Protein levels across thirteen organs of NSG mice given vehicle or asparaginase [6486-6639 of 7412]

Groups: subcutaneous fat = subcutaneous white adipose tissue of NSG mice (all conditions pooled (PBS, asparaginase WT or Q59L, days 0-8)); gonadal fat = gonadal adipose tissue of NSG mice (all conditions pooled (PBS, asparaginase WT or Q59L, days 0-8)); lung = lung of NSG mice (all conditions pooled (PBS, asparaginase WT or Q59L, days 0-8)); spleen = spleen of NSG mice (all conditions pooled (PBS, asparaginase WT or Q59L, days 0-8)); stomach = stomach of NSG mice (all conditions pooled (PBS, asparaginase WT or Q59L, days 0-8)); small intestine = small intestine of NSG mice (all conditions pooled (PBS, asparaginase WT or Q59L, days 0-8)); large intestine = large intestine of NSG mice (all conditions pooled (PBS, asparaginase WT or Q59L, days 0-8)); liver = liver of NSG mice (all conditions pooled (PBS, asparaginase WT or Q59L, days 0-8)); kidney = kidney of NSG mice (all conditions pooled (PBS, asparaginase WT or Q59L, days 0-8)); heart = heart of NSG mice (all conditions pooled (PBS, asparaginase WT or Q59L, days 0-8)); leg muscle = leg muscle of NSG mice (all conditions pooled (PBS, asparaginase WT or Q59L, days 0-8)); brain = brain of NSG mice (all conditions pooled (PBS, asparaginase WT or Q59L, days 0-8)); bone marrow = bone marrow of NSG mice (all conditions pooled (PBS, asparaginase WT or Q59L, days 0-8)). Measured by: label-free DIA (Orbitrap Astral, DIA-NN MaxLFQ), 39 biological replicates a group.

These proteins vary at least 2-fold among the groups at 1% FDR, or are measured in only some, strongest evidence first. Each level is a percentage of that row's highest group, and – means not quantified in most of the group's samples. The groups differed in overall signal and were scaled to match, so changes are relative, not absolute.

gene,protein_id,description,subcutaneous fat,gonadal fat,lung,spleen,stomach,small intestine,large intestine,liver,kidney,heart,leg muscle,brain,bone marrow
Smarcd3,Q6P9Z1,SWI/SNF-related matrix-associated actin-dependent regulator of chromatin subfamily D member 3,–,38,63,–,100,–,52,–,–,–,–,90,–
Pdzrn3,Q69ZS0,E3 ubiquitin-protein ligase PDZRN3,72,100,44,–,46,–,46,–,49,–,–,77,70
Ugt3a1,Q3UP75,UDP-glucuronosyltransferase 3A1,–,–,–,–,–,–,–,37,100,–,–,–,–
Acvr2a,P27038,Activin receptor type-2A,–,–,–,45,59,–,–,–,–,–,–,100,–
Wdr3,Q8BHB4,WD repeat-containing protein 3,53,42,73,86,76,100,69,86,62,–,–,42,99
Pbk,Q9JJ78,Lymphokine-activated killer T-cell-originated protein kinase,–,–,–,85,–,45,36,–,–,–,–,–,100
Ube2f,Q9CY34,NEDD8-conjugating enzyme UBE2F,76,68,45,46,66,–,58,–,50,99,100,86,57
Plekha1,Q8BUL6,Pleckstrin homology domain-containing family A member 1,52,54,100,–,69,66,49,–,55,46,–,75,–
Gcnt3,Q5JCT0,"Beta-1,3-galactosyl-O-glycosyl-glycoprotein beta-1,6-N-acetylglucosaminyltransferase 3",–,–,–,–,32,22,100,–,–,–,–,–,–
Cyp4f3,Q99N16,Cytochrome P450 4F3,–,–,32,38,–,–,–,100,–,–,–,–,42
Zc3h13,E9Q784,Zinc finger CCCH domain-containing protein 13,–,–,34,52,44,100,51,–,–,–,–,–,54
Ppp1r13b,Q62415,Apoptosis-stimulating of p53 protein 1,42,41,66,–,67,–,48,–,–,75,–,100,–
Cdh3,P10287,Cadherin-3,–,–,–,100,41,–,29,–,–,–,–,–,–
Tmem236,A2ARJ3,Transmembrane protein 236,–,–,–,–,–,100,29,–,–,–,–,–,–
E0CYV9,E0CYV9,Uncharacterized protein C4orf54 homolog,–,–,–,–,–,–,–,–,–,39,100,–,–
Heatr6,Q6P1G0,HEAT repeat-containing protein 6,71,65,68,82,64,89,51,45,–,–,–,49,100
Cmip,Q9D486,C-Maf-inducing protein,–,–,45,40,44,–,47,–,88,–,–,100,–
Abhd17b,Q7M759,Alpha/beta hydrolase domain-containing protein 17B,–,–,60,–,–,–,38,–,–,–,–,100,–
Klc3,Q91W40,Kinesin light chain 3,–,49,100,–,95,88,62,–,73,–,–,–,–
Champ1,Q8K327,Chromosome alignment-maintaining phosphoprotein 1,53,54,95,77,60,49,63,63,53,59,46,100,61
Cyp46a1,Q9WVK8,Cholesterol 24-hydroxylase,–,–,–,–,–,–,–,37,–,–,–,100,–
Ncoa3,O09000,Nuclear receptor coactivator 3,–,45,50,46,47,96,63,72,100,–,–,–,53
Ksr1,Q61097,Kinase suppressor of Ras 1,46,35,61,53,46,61,40,–,–,–,64,100,51
Hax1,O35387,HCLS1-associated protein X-1,50,52,–,68,45,–,–,99,81,81,–,100,–
Q91Z58,Q91Z58,Uncharacterized protein C6orf132 homolog,–,–,49,–,100,70,47,93,52,–,–,–,–
Vwa5b2,Q3UR50,von Willebrand factor A domain-containing protein 5B2,–,–,–,44,–,–,–,–,–,–,–,100,49
Ubxn2b,Q0KL01,UBX domain-containing protein 2B,–,–,–,–,–,–,28,–,57,–,–,100,–
Exd2,Q8VEG4,Exonuclease 3'-5' domain-containing protein 2,46,38,57,47,82,–,54,62,59,–,–,100,–
Ctla2a,P12399,Protein CTLA-2-alpha,45,42,100,54,–,–,–,–,39,56,–,–,42
Adam17,Q9Z0F8,Disintegrin and metalloproteinase domain-containing protein 17,98,100,78,91,74,–,66,44,63,–,–,48,78
Chd8,Q09XV5,Chromodomain-helicase-DNA-binding protein 8,–,43,55,98,56,79,70,80,–,–,–,60,100
Mcemp1,Q9D8U6,Mast cell-expressed membrane protein 1,–,–,47,–,–,–,–,–,–,–,–,–,100
Gramd1b,Q80TI0,Protein Aster-B,–,–,–,–,45,47,–,–,100,–,–,95,–
Pheta2,Q14B98,Sesquipedalian-2,–,–,49,100,–,–,–,–,–,–,–,–,100
Med1,Q925J9,Mediator of RNA polymerase II transcription subunit 1,53,59,56,99,49,53,57,68,70,–,–,55,100
Bcar3,Q9QZK2,Breast cancer anti-estrogen resistance protein 3 homolog,48,59,44,–,57,100,63,63,63,–,–,36,–
Ctr9,Q62018,RNA polymerase-associated protein CTR9 homolog,59,56,56,72,59,42,70,64,65,–,–,45,100
Pcdhgc3,Q91XX1,Protocadherin gamma-C3,63,69,100,54,45,–,52,–,–,–,–,84,–
Ugt3a2,Q8JZZ0,UDP-glucuronosyltransferase 3A2,–,–,–,–,–,–,–,34,100,–,–,–,–
Rbks,Q8R1Q9,Ribokinase,–,48,–,–,–,–,46,100,94,–,–,–,92
Phaf1,Q922R1,Phagosome assembly factor 1,–,46,54,54,46,–,36,–,–,–,–,100,–
Wdr75,Q3U821,WD repeat-containing protein 75,53,57,51,–,58,100,57,–,–,–,–,29,–
Pes1,Q9EQ61,Pescadillo homolog,47,46,51,88,74,–,56,70,62,–,–,37,100
Nop14,Q8R3N1,Nucleolar protein 14,–,52,39,77,88,100,58,85,–,–,–,–,60
Patl1,Q3TC46,Protein PAT1 homolog 1,65,56,78,100,56,–,50,63,57,–,–,46,90
Cyp2b23,E9Q593,Cytochrome P450,–,–,100,–,–,72,–,43,–,–,–,–,–
Tasor2,Q5DTT3,Protein TASOR 2,–,–,–,–,–,–,45,–,–,–,–,100,–
Cyyr1,Q8VIH7,Cysteine and tyrosine-rich protein 1,–,38,100,–,–,–,–,–,–,–,–,–,–
Zwilch,Q8R060,Protein zwilch homolog,–,–,–,78,–,–,31,–,–,–,–,–,100
Cd300ld3,Q6SJQ5,CMRF35-like molecule 3,100,66,49,67,48,–,44,–,–,–,–,–,–
Tbcc,Q8VCN9,Tubulin-specific chaperone C,56,71,67,72,48,–,55,70,67,67,73,100,82
Cnot2,Q8C5L3,CCR4-NOT transcription complex subunit 2,38,44,60,69,56,–,48,–,–,–,–,59,100
Tgs1,Q923W1,Trimethylguanosine synthase,58,–,–,92,44,–,–,–,–,–,–,89,100
Hmbox1,Q8BJA3,Homeobox-containing protein 1,55,53,100,54,43,–,51,82,54,–,–,54,50
Jmy,Q9QXM1,Junction-mediating and -regulatory protein,73,85,42,51,61,46,56,64,54,56,100,78,56
Mrtfa,Q8K4J6,Myocardin-related transcription factor A,62,55,56,34,73,100,62,69,51,–,–,96,60
Tubgcp4,Q9D4F8,Gamma-tubulin complex component 4,–,–,55,88,58,–,48,–,–,–,–,100,92
Kti12,Q9D1R2,Protein KTI12 homolog,–,42,50,70,79,–,58,77,41,65,100,–,81
Unc93b1,Q8VCW4,Protein unc-93 homolog B1,100,–,54,83,–,66,55,–,–,–,–,–,45
Pigo,Q9JJI6,"GPI ethanolamine phosphate transferase 3, catalytic subunit",64,55,65,61,98,–,90,–,49,–,–,100,48
Kcnn2,P58390,Small conductance calcium-activated potassium channel protein 2,–,–,–,–,43,–,42,–,–,–,–,100,–
Lrrc7,Q80TE7,Leucine-rich repeat-containing protein 7,–,–,32,58,43,69,64,–,–,–,–,100,–
Npc1,O35604,NPC intracellular cholesterol transporter 1,51,50,100,70,45,–,52,80,47,55,65,67,74
Rpusd3,Q14AI6,Mitochondrial mRNA pseudouridine synthase Rpusd3,56,–,–,–,57,–,63,100,78,–,–,39,–
Zmynd11,Q8R5C8,Zinc finger MYND domain-containing protein 11,76,58,78,–,54,–,52,–,100,–,–,40,–
Tubal3,Q3UX10,Tubulin alpha chain-like 3,–,–,–,–,–,100,–,–,–,–,–,35,–
Uxs1,Q91XL3,UDP-glucuronic acid decarboxylase 1,71,69,55,52,85,–,100,–,88,–,–,44,63
Ap1s3,Q7TN05,AP-1 complex subunit sigma-3,–,–,35,–,100,–,50,–,84,–,–,–,–
Tbc1d20,Q9D9I4,TBC1 domain family member 20,83,100,78,41,54,–,72,–,–,–,–,51,53
Neurl4,Q5NCX5,Neuralized-like protein 4,–,–,–,100,–,–,28,–,44,–,–,47,70
Nars2,Q8BGV0,Asparaginyl-tRNA synthetase,–,35,–,69,63,–,53,72,–,77,–,100,59
Map3k5,O35099,Mitogen-activated protein kinase kinase kinase 5,56,53,85,50,90,–,43,–,67,–,–,100,74
Apoc4,Q61268,Apolipoprotein C-IV,55,43,100,–,–,–,–,82,48,63,–,–,–
Dennd4b,Q3U1Y4,DENN domain-containing protein 4B,–,–,44,100,–,–,–,–,–,–,–,84,94
Slc6a19,Q9D687,Sodium-dependent neutral amino acid transporter B(0)AT1,–,–,–,–,28,63,–,–,100,–,–,–,–
Tapbpl,Q8VD31,Tapasin-related protein,93,71,93,51,42,–,50,100,–,–,–,–,58
Ppp1r3f,Q9JIG4,Protein phosphatase 1 regulatory subunit 3F,–,–,100,–,–,–,–,–,–,–,–,47,–
Galnt5,Q8C102,Polypeptide N-acetylgalactosaminyltransferase 5,–,–,–,–,35,40,100,–,–,–,–,–,–
Rpl37a,P61514,Large ribosomal subunit protein eL43,–,–,72,94,67,47,63,39,–,60,–,–,100
Tmem41b,Q8K1A5,Transmembrane protein 41B,–,75,69,52,52,100,53,–,47,–,–,78,50
Edem3,Q2HXL6,ER degradation-enhancing alpha-mannosidase-like protein 3,70,71,67,73,86,100,94,75,68,–,–,40,78
Sec31b,Q3TZ89,Protein transport protein Sec31B,–,–,–,–,–,–,–,–,–,58,100,–,–
Lats1,Q8BYR2,Serine/threonine-protein kinase LATS1,39,52,49,45,39,–,51,100,75,–,–,–,–
Nup35,Q8R4R6,Nucleoporin NUP35,58,60,63,64,48,100,61,50,51,49,45,53,50
Pdzd8,B9EJ80,PDZ domain-containing protein 8,42,56,89,59,52,84,58,55,65,–,–,100,63
Wdr82,Q8BFQ4,WD repeat-containing protein 82,48,61,66,92,80,–,68,61,62,69,–,100,99
Med16,Q6PGF3,Mediator of RNA polymerase II transcription subunit 16,–,–,54,100,61,–,60,–,–,–,–,36,98
Sspn,Q62147,Sarcospan,–,54,–,–,91,–,39,–,–,100,–,–,–
Abtb3,Q6GQW0,Ankyrin repeat- and BTB/POZ domain-containing protein 3,–,–,–,–,–,–,–,–,–,100,–,58,–
Phf3,B2RQG2,PHD finger protein 3,59,47,71,58,58,100,59,78,68,–,–,45,74
Csnk1g1,Q8BTH8,Casein kinase I isoform gamma-1,38,42,54,–,48,–,41,–,–,–,–,100,–
Adap2,Q8R2V5,Arf-GAP with dual PH domain-containing protein 2,58,61,37,100,–,66,–,–,66,–,–,–,73
Notch2,O35516,Neurogenic locus notch homolog protein 2,100,90,88,58,78,–,68,80,97,–,–,41,68
Ccnt1,Q9QWV9,Cyclin-T1,–,–,65,79,60,100,72,62,51,–,–,45,89
Mfsd6,Q8CBH5,Major facilitator superfamily domain-containing protein 6,–,–,64,–,62,47,52,–,–,–,–,100,–
Nsmaf,O35242,Protein FAN,–,59,69,100,–,–,49,–,–,–,–,39,81
Cwh43,Q91YL7,PGAP2-interacting protein,–,–,–,–,100,–,30,–,–,–,–,–,–
Fbxo21,Q8VDH1,F-box only protein 21,74,61,50,–,45,–,47,92,42,–,–,100,–
Arhgap9,Q1HDU4,ArhGAP9,35,47,67,80,–,–,–,–,–,–,–,–,100
Pold4,Q9CWP8,DNA polymerase delta subunit 4,41,35,45,–,–,–,100,–,–,–,–,–,–
Znf622,Q91VY9,Cytoplasmic 60S subunit biogenesis factor ZNF622,–,–,–,100,–,–,58,–,–,–,–,44,85
Csnk1g3,Q8C4X2,Casein kinase I isoform gamma-3,58,63,70,43,55,66,54,–,58,–,–,100,53
Adh4,Q9QYY9,All-trans-retinol dehydrogenase [NAD(+)] ADH4,–,–,–,–,–,32,–,100,–,–,–,–,–
Try5/Try4,Q9QUK9,Trypsin-5,–,–,–,16,34,100,–,–,–,–,–,–,–
Fastkd2,Q922E6,"FAST kinase domain-containing protein 2, mitochondrial",42,–,–,76,67,98,61,–,86,100,–,65,71
Dennd4a,E9Q8V6,DENN domain containing 4A,–,–,64,79,37,–,41,59,–,–,–,66,100
Sec14l1,A8Y5H7,SEC14-like protein 1,98,100,61,–,52,–,–,–,43,–,–,57,50
Trappc5,Q9CQA1,Trafficking protein particle complex subunit 5,95,100,58,95,75,56,65,75,50,–,–,98,79
Rcl1,Q9JJT0,RNA 3'-terminal phosphate cyclase-like protein,–,36,45,69,58,–,52,–,–,–,–,–,100
Cog1,Q9Z160,Conserved oligomeric Golgi complex subunit 1,56,49,55,73,71,100,83,70,61,–,–,55,83
Brap,Q99MP8,BRCA1-associated protein,56,46,60,68,66,61,47,71,100,–,–,88,65
Fam76a,Q922G2,Protein FAM76A,72,57,48,64,42,100,48,57,58,–,–,38,45
Mast1,Q9R1L5,Microtubule-associated serine/threonine-protein kinase 1,–,–,–,–,–,42,–,–,–,–,–,100,–
Anxa9,Q9JHQ0,Annexin A9,–,39,51,–,100,–,–,–,–,–,–,–,–
Meak7,Q8K0P3,MTOR-associated protein MEAK7,53,58,60,58,77,–,83,65,74,79,–,100,48
Gmeb2,P58929,Glucocorticoid modulatory element-binding protein 2,38,39,57,64,51,–,68,56,–,–,–,57,100
Nsun5,Q8K4F6,28S rRNA (cytosine-C(5))-methyltransferase,–,–,60,86,44,–,40,59,–,–,–,–,100
Tmem45b,Q8VCZ2,Transmembrane protein 45B,70,65,–,–,40,100,66,–,–,–,–,–,–
Dlgap5,Q8K4R9,Disks large-associated protein 5,–,–,–,88,–,37,–,–,–,–,–,–,100
Ube2g2,P60605,Ubiquitin-conjugating enzyme E2 G2,100,87,57,54,–,–,71,73,70,–,–,45,61
Slc38a4,Q8R1S9,Sodium-coupled neutral amino acid transporter 4,–,–,–,–,–,–,–,59,–,100,–,–,–
Acvr1c,Q8K348,Activin receptor type-1C,73,100,–,–,–,–,–,–,–,–,–,31,–
Zmat2,Q9CPW7,Zinc finger matrin-type protein 2,–,–,42,52,–,100,53,74,–,–,–,41,–
Daam2,Q80U19,Disheveled-associated activator of morphogenesis 2,–,–,67,64,51,–,37,–,–,–,–,100,–
Enpp2,Q9R1E6,Autotaxin,61,93,–,–,50,–,–,–,39,–,–,100,–
Tex10,Q3URQ0,Testis-expressed protein 10,–,–,65,100,66,–,61,–,–,–,–,48,100
Ror2,Q9Z138,Tyrosine-protein kinase transmembrane receptor ROR2,–,46,62,60,100,98,100,–,–,–,–,–,–
Mrps14,Q9CR88,Small ribosomal subunit protein uS14m,–,–,40,50,61,77,53,–,86,100,–,52,–
Rbfa,Q6P3B9,"Putative ribosome-binding factor A, mitochondrial",57,64,–,76,60,63,61,93,78,100,–,41,67
Ankrd27,Q3UMR0,Ankyrin repeat domain-containing protein 27,61,62,81,100,69,–,57,57,47,–,–,65,98
Haus7,Q8BKT8,HAUS augmin-like complex subunit 7,–,–,44,84,55,–,–,–,–,–,–,–,100
Ctso,Q8BM88,Cathepsin O,66,83,–,71,–,–,57,100,–,–,–,40,78
Ube2a,Q9Z255,Ubiquitin-conjugating enzyme E2 A,64,59,55,67,50,–,72,73,49,77,55,57,100
Mup2,P11589,Major urinary protein 2,24,–,–,–,–,–,–,100,75,–,–,–,24
Pag1,Q3U1F9,Phosphoprotein associated with glycosphingolipid-enriched microdomains 1,–,–,100,–,43,100,50,–,–,–,–,89,–
Slc13a2,Q9ES88,Solute carrier family 13 member 2,–,–,–,–,–,100,39,–,45,–,–,–,–
Ss18,Q62280,Protein SSXT,–,55,72,41,–,100,55,–,85,–,–,–,56
Dapp1,Q9QXT1,Dual adapter for phosphotyrosine and 3-phosphotyrosine and 3-phosphoinositide,–,–,53,96,43,81,–,–,–,–,–,–,100
Irx1,P81068,Iroquois-class homeodomain protein IRX-1,–,–,100,–,35,–,28,–,–,–,–,44,–
Trmt10c,Q3UFY8,tRNA methyltransferase 10 homolog C,72,75,51,69,100,47,81,82,87,100,–,84,–
Cln5,Q3UMW8,Bis(monoacylglycero)phosphate synthase CLN5,63,80,68,100,53,–,63,59,46,72,98,–,69
Ipo8,Q7TMY7,Importin-8,49,51,76,86,86,55,68,57,–,–,–,59,100
Rhbdf2,Q80WQ6,Inactive rhomboid protein 2,–,–,100,49,–,–,–,–,–,–,–,–,44
Cxcr2,P35343,C-X-C chemokine receptor type 2,–,–,–,33,–,–,–,–,–,–,–,–,100
Cartpt,P56388,Cocaine- and amphetamine-regulated transcript protein,–,–,–,–,100,53,74,–,–,–,–,37,–
Rbm19,Q8R3C6,Probable RNA-binding protein 19,45,58,58,58,62,100,76,83,78,–,–,40,84
Cdk19,Q8BWD8,Cyclin-dependent kinase 19,–,–,39,–,36,–,–,–,–,–,–,52,100
Pole,Q9WVF7,DNA polymerase epsilon catalytic subunit A,–,–,–,95,46,–,–,–,–,–,–,27,100
Mta1,Q8K4B0,Metastasis-associated protein MTA1,60,57,82,100,66,86,58,50,49,–,–,72,94
Ipo11,Q8K2V6,Importin-11,73,70,73,99,68,64,60,–,47,–,–,96,100
Vnn3,Q9QZ25,Vascular non-inflammatory molecule 3,100,99,49,–,–,–,–,–,–,–,–,–,–
Elp4,Q9ER73,Elongator complex protein 4,60,65,50,92,56,59,58,76,48,–,–,100,80
Thbs4,Q9Z1T2,Thrombospondin-4,–,–,–,–,–,–,78,–,–,–,100,39,58
Las1l,A2BE28,Ribosomal biogenesis protein LAS1L,55,52,63,92,63,68,52,43,53,–,–,46,100